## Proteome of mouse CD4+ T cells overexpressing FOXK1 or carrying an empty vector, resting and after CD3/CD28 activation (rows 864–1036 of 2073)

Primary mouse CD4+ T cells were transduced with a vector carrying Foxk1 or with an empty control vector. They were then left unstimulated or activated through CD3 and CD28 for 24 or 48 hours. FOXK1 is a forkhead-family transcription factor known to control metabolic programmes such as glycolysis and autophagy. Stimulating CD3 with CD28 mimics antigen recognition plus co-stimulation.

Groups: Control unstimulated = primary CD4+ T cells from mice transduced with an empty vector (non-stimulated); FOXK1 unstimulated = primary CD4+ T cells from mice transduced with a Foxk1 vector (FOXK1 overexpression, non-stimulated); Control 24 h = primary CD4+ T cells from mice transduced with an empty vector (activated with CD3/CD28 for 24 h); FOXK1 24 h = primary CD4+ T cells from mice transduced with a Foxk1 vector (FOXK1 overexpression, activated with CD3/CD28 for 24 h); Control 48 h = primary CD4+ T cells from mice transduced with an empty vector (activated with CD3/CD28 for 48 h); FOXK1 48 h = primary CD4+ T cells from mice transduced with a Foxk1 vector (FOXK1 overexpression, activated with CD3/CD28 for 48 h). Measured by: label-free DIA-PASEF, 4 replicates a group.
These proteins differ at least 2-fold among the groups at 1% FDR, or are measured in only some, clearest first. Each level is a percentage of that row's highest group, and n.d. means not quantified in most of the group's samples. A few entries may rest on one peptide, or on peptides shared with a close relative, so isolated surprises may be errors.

Gene	Protein name	Control unstimulated	FOXK1 unstimulated	Control 24 h	FOXK1 24 h	Control 48 h	FOXK1 48 h
Fbxl8	F-box/LRR-repeat protein 8	100	99	52	52	43	50
Kpna2	Importin subunit alpha-1	50	58	79	100	81	97
Mthfsl	5-formyltetrahydrofolate cyclo-ligase	100	81	65	52	45	50
Mocs3	Adenylyltransferase and sulfurtransferase MOCS3	44	48	74	89	75	100
Incenp	Inner centromere protein	77	100	57	71	48	60
Fermt3	Fermitin family homolog 3	100	78	67	49	67	49
Prkacb	cAMP-dependent protein kinase catalytic subunit beta	100	84	65	54	50	45
Lrpap1	Alpha-2-macroglobulin receptor-associated protein	50	54	68	77	93	100
Pecam1	Platelet endothelial cell adhesion molecule	100	68	58	32	49	33
St3gal1	CMP-N-acetylneuraminate-beta-galactosamide-alpha-2,3-sialyltransferase 1	42	51	83	83	100	94
Slc44a2	Choline transporter-like protein 2	100	79	64	53	54	44
Mrps18b	Small ribosomal subunit protein mS40	54	50	77	73	100	91
Evi2b	Protein EVI2B	100	74	58	44	44	40
Ska2	SKA complex subunit 2	85	100	60	54	49	18
Mdc1	Mediator of DNA damage checkpoint protein 1	100	90	61	57	59	49
Pdp2	[Pyruvate dehydrogenase [acetyl-transferring]]-phosphatase 2, mitochondrial	47	47	80	65	100	75
Ttc13	Tetratricopeptide repeat domain 13	40	43	75	76	100	94
Tcp11l2	T-complex protein 11-like protein 2	100	68	41	36	40	25
Fam221a	Protein FAM221A	58	100	38	47	27	53
Dnajc15	DnaJ homolog subfamily C member 15	49	56	80	79	100	85
Tmed7	Transmembrane p24 trafficking protein 7	45	53	78	84	92	100
Gramd3	GRAM domain containing 3	98	100	79	56	47	37
Gpatch4	G patch domain-containing protein 4	47	49	85	92	100	99
Elf4	ETS-related transcription factor Elf-4	78	100	32	36	23	17
Dr1	Protein Dr1	100	87	62	49	36	25
Trps1	Zinc finger transcription factor Trps1	35	31	100	86	90	78
Gpd1l	Glycerol-3-phosphate dehydrogenase 1-like protein	70	100	48	57	46	52
Tdg	G/T mismatch-specific thymine DNA glycosylase	49	44	100	93	75	60
Pcmtd2	Protein-L-isoaspartate O-methyltransferase domain-containing protein 2	100	79	43	37	40	44
Apoa1	Apolipoprotein A-I	35	26	100	66	55	29
Igfbp4	Insulin-like growth factor-binding protein 4	100	57	37	n.d.	26	n.d.
Ccr7	C-C chemokine receptor type 7	100	67	76	44	50	35
Cenpc	Centromere protein C	100	82	86	62	66	49
Nsl1	NSL1, MIS12 kinetochore complex component	94	100	65	65	51	42
Pinx1	PIN2/TERF1-interacting telomerase inhibitor 1	51	46	92	99	96	100
Sgpl1	Sphingosine-1-phosphate lyase 1	46	63	62	87	73	100
Qsox2	Sulfhydryl oxidase 2	43	50	73	84	95	100
Tor3a	Torsin-3A	41	46	69	69	91	100
Amdhd2	N-acetylglucosamine-6-phosphate deacetylase	100	100	56	48	43	44
Ifngr1	Interferon gamma receptor 1	98	100	28	25	39	51
Urod	Uroporphyrinogen decarboxylase	100	90	69	52	62	45
Sel1l	Protein sel-1 homolog 1	49	54	77	79	93	100
Plekhg2	Pleckstrin homology domain-containing family G member 2	99	100	68	58	52	24
Sptlc1	Serine palmitoyltransferase 1	47	50	74	79	93	100
Cklf	Chemokine-like factor	49	37	62	92	89	100
Arpc5	Actin-related protein 2/3 complex subunit 5	100	73	52	48	36	24
Itpkb	Kinase	100	95	56	57	46	63
Bnip3	BCL2/adenovirus E1B 19 kDa protein-interacting protein 3	41	58	42	52	77	100
Srfbp1	Serum response factor-binding protein 1	40	43	84	90	83	100
Eml2	Echinoderm microtubule-associated protein-like 2	100	90	62	54	47	43
Rab3d	Ras-related protein Rab-3D	92	100	74	48	63	31
Tarbp2	RISC-loading complex subunit TARBP2	46	46	58	77	84	100
Slc25a17	Peroxisomal membrane protein PMP34	44	44	81	88	83	100
Cdkn2c	Cyclin-dependent kinase 4 inhibitor C	67	100	43	56	28	48
Esf1	ESF1 homolog	46	47	77	85	92	100
Septin6	Septin-6	91	100	57	60	39	45
Hexa	Beta-hexosaminidase subunit alpha	100	79	94	57	63	38
C2cd5	C2 domain-containing protein 5	97	100	70	61	59	46
Atp2b4	Plasma membrane calcium-transporting ATPase 4	58	70	47	63	78	100
Tm2d2	TM2 domain-containing protein 2	37	42	69	81	85	100
Slc35f6	Solute carrier family 35 member F6	37	49	65	76	71	100
Saysd1	SAYSvFN domain-containing protein 1	33	45	91	100	79	91
Sh2d1a	SH2 domain-containing protein 1A	100	96	64	74	47	60
Lrp10	Low-density lipoprotein receptor-related protein 10	39	29	72	78	97	100
Mpc2	Mitochondrial pyruvate carrier 2	38	39	64	71	85	100
Pfdn1	Prefoldin subunit 1	100	93	56	38	44	20
Mrpl20	Large ribosomal subunit protein bL20m	42	47	84	72	97	100
Pno1	RNA-binding protein PNO1	48	49	98	97	100	88
Tpi1	Triosephosphate isomerase	98	100	56	60	50	47
Itgb3	Integrin beta-3	100	83	67	49	75	50
Mettl26	Methyltransferase-like 26	94	100	56	52	48	48
Ehbp1l1	EH domain binding protein 1-like 1	46	59	39	62	67	100
Heca	Hdc homolog, cell cycle regulator	100	89	55	49	40	45
Pck2	Phosphoenolpyruvate carboxykinase [GTP], mitochondrial	100	93	74	56	68	47
Klhl6	Kelch-like protein 6	90	100	36	32	36	45
Amfr	E3 ubiquitin-protein ligase AMFR	47	59	84	90	99	100
A430005L14Rik	RIKEN cDNA A430005L14 gene	98	100	77	60	58	40
Riok2	Serine/threonine-protein kinase RIO2	45	47	97	95	100	84
Pag1	Phosphoprotein associated with glycosphingolipid-enriched microdomains 1	92	100	50	53	41	40
Alkbh5	RNA demethylase ALKBH5	85	100	49	55	54	53
Chpf	Chondroitin sulfate synthase 2	n.d.	33	66	63	80	100
Dpysl2	Dihydropyrimidinase-related protein 2	91	100	59	64	44	43
Creb1	Cyclic AMP-responsive element-binding protein 1	100	91	72	54	53	31
Twnk	Twinkle mtDNA helicase	37	35	68	68	100	78
Prkar1a	cAMP-dependent protein kinase type I-alpha regulatory subunit	100	90	61	63	48	53
Hax1	HCLS1-associated protein X-1	44	45	80	87	100	89
Tmem131	Transmembrane protein 131	45	45	69	77	100	95
Aak1	AP2-associated protein kinase 1	100	83	60	53	47	49
Selplg	P-selectin glycoprotein ligand 1	100	64	54	50	34	24
Rapgef6	Rap guanine nucleotide exchange factor (GEF) 6	100	84	55	45	48	47
Or12j5	Olfactory receptor 536	n.d.	15	22	97	46	100
Tgfbr3	Transforming growth factor beta receptor type 3	33	31	100	78	86	66
P4ha1	Prolyl 4-hydroxylase subunit alpha-1	50	65	68	81	85	100
Hspa13	Heat shock 70 kDa protein 13	45	41	85	73	100	66
Uchl1	Ubiquitin carboxyl-terminal hydrolase isozyme L1	38	31	58	45	100	44
Prorp	Mitochondrial ribonuclease P catalytic subunit	32	33	55	64	95	100
Gltp	Glycolipid transfer protein	100	95	51	61	42	49
Gpr68	G-protein coupled receptor 68	45	41	81	91	100	98
Acsl1	Long-chain-fatty-acid--CoA ligase 1	36	50	53	59	66	100
Cd160	CD160 antigen	36	51	100	92	65	69
Calcoco1	Calcium-binding and coiled-coil domain-containing protein 1	98	53	100	56	92	46
Anxa2	Annexin A2	100	85	57	46	51	39
Bcl2l11	Bcl-2-like protein 11	83	100	66	65	54	42
Rel	Proto-oncogene c-Rel	44	46	100	86	68	60
Edem2	ER degradation-enhancing alpha-mannosidase-like protein 2	33	38	56	70	100	93
Adprh	ADP-ribosylhydrolase ARH1	99	100	64	61	46	65
Pdss2	All trans-polyprenyl-diphosphate synthase PDSS2	37	34	72	74	97	100
Edem1	ER degradation-enhancing alpha-mannosidase-like protein 1	39	48	77	77	94	100
Tmsb4x	Thymosin beta-4	100	92	28	34	32	25
Srpk2	SRSF protein kinase 2	100	93	74	62	55	47
Ubap2	Ubiquitin-associated protein 2	44	48	68	86	91	100
Polr3d	DNA-directed RNA polymerase III subunit RPC4	38	38	63	87	90	100
Gatm	Glycine amidinotransferase, mitochondrial	36	31	40	20	100	53
Sipa1l1	Signal-induced proliferation-associated 1-like protein 1	94	100	51	33	46	34
Nomo1	BOS complex subunit NOMO1	49	46	92	82	100	86
Gosr2	Golgi SNAP receptor complex member 2	48	45	90	81	100	92
Sppl2b	Signal peptide peptidase-like 2B	32	29	49	65	73	100
Pde3b	cGMP-inhibited 3',5'-cyclic phosphodiesterase 3B	92	100	49	46	52	57
Marcksl1	MARCKS-related protein	36	40	67	100	51	61
Ptpa	Serine/threonine-protein phosphatase 2A activator	99	100	56	58	52	45
Rhbdf2	Inactive rhomboid protein 2	39	33	63	83	100	90
Twsg1	Twisted gastrulation protein homolog 1	33	37	92	73	100	76
Nceh1	Neutral cholesterol ester hydrolase 1	49	53	79	73	100	83
Col4a1	Collagen alpha-1(IV) chain	100	40	n.d.	18	14	15
Plin2	Perilipin-2	34	94	48	83	55	100
B4galt5	Beta-1,4-galactosyltransferase 5	33	28	79	66	100	60
Cdca7l	Cell division cycle-associated 7-like protein	100	77	73	48	61	49
Casp6	Caspase-6	86	100	50	54	60	62
Ggh	Gamma-glutamyl hydrolase	95	100	70	58	61	50
2210010C04Rik	RIKEN cDNA 2210010C04 gene	100	36	25	8	n.d.	8
Kbtbd8	Kelch repeat and BTB domain-containing protein 8	n.d.	20	56	65	73	100
Nenf	Neudesin	91	68	100	65	89	42
Icam2	Intercellular adhesion molecule 2	76	50	100	59	83	42
Mvp	Major vault protein	56	47	76	65	100	84
Rida	2-iminobutanoate/2-iminopropanoate deaminase	100	92	46	38	34	47
Rbks	Ribokinase	87	100	51	62	41	54
Ptpmt1	Phosphatidylglycerophosphatase and protein-tyrosine phosphatase 1	40	46	73	75	95	100
Yif1a	Protein YIF1A	38	45	59	77	71	100
Slc39a10	Zinc transporter ZIP10	45	36	71	53	100	63
Blmh	Bleomycin hydrolase	100	85	66	66	54	50
Orai1	Calcium release-activated calcium channel protein 1	41	46	69	100	61	97
Ift25	Intraflagellar transport protein 25 homolog	66	100	55	78	37	58
Cd3g	T-cell surface glycoprotein CD3 gamma chain	100	94	71	58	63	37
Casp3	Caspase-3	69	75	57	49	100	64
Rsl24d1	Probable ribosome biogenesis protein RLP24	48	43	85	100	98	97
Dtd1	D-aminoacyl-tRNA deacylase 1	100	90	71	63	69	45
Sp2	Transcription factor Sp2	94	100	57	63	49	49
Nfyb	Nuclear transcription factor Y subunit beta	100	90	69	39	33	16
Msh3	DNA mismatch repair protein	100	86	61	52	58	43
Pycr2	Pyrroline-5-carboxylate reductase 2	53	48	84	63	100	67
Unc119b	Protein unc-119 homolog B	100	92	68	58	66	45
Htatsf1	17S U2 SnRNP complex component HTATSF1	95	100	61	77	45	67
Fkbp5	Peptidyl-prolyl cis-trans isomerase FKBP5	100	88	72	51	67	43
Pusl1	tRNA pseudouridine synthase-like 1	49	51	76	82	82	100
Dbi	Acyl-CoA-binding protein	93	100	37	48	38	35
Flvcr1	Choline/ethanolamine transporter FLVCR1	38	49	70	84	92	100
Hmgb3	High mobility group protein B3	100	96	62	62	43	41
Fam185a	Protein FAM185A	47	36	62	52	100	80
Plac8	Placenta-specific gene 8 protein	66	58	58	35	100	47
Ecm1	Extracellular matrix protein 1	100	66	57	30	57	33
Aasdhppt	L-aminoadipate-semialdehyde dehydrogenase-phosphopantetheinyl transferase	41	48	82	92	98	100
Dck	Deoxycytidine kinase	88	100	52	60	45	34
Ier5	Immediate early response gene 5 protein	n.d.	26	53	100	58	90
Slc19a1	Reduced folate transporter	38	51	64	76	80	100
Znf593	Zinc finger protein 593	52	46	93	100	74	83
Traf4	TNF receptor-associated factor 4	28	39	57	67	74	100
Tdrkh	Tudor and KH domain-containing protein	45	40	70	80	100	90
Zfp275	Zinc finger protein 275	27	31	65	81	72	100
Mrpl32	Large ribosomal subunit protein bL32m	50	46	73	67	100	82
Ctsz	Cathepsin Z	72	66	41	60	52	100
Slc43a3	Equilibrative nucleobase transporter 1	93	98	100	60	67	20
Nfatc2ip	NFATC2-interacting protein	98	100	74	64	60	46
Esco2	N-acetyltransferase ESCO2	94	100	61	64	47	53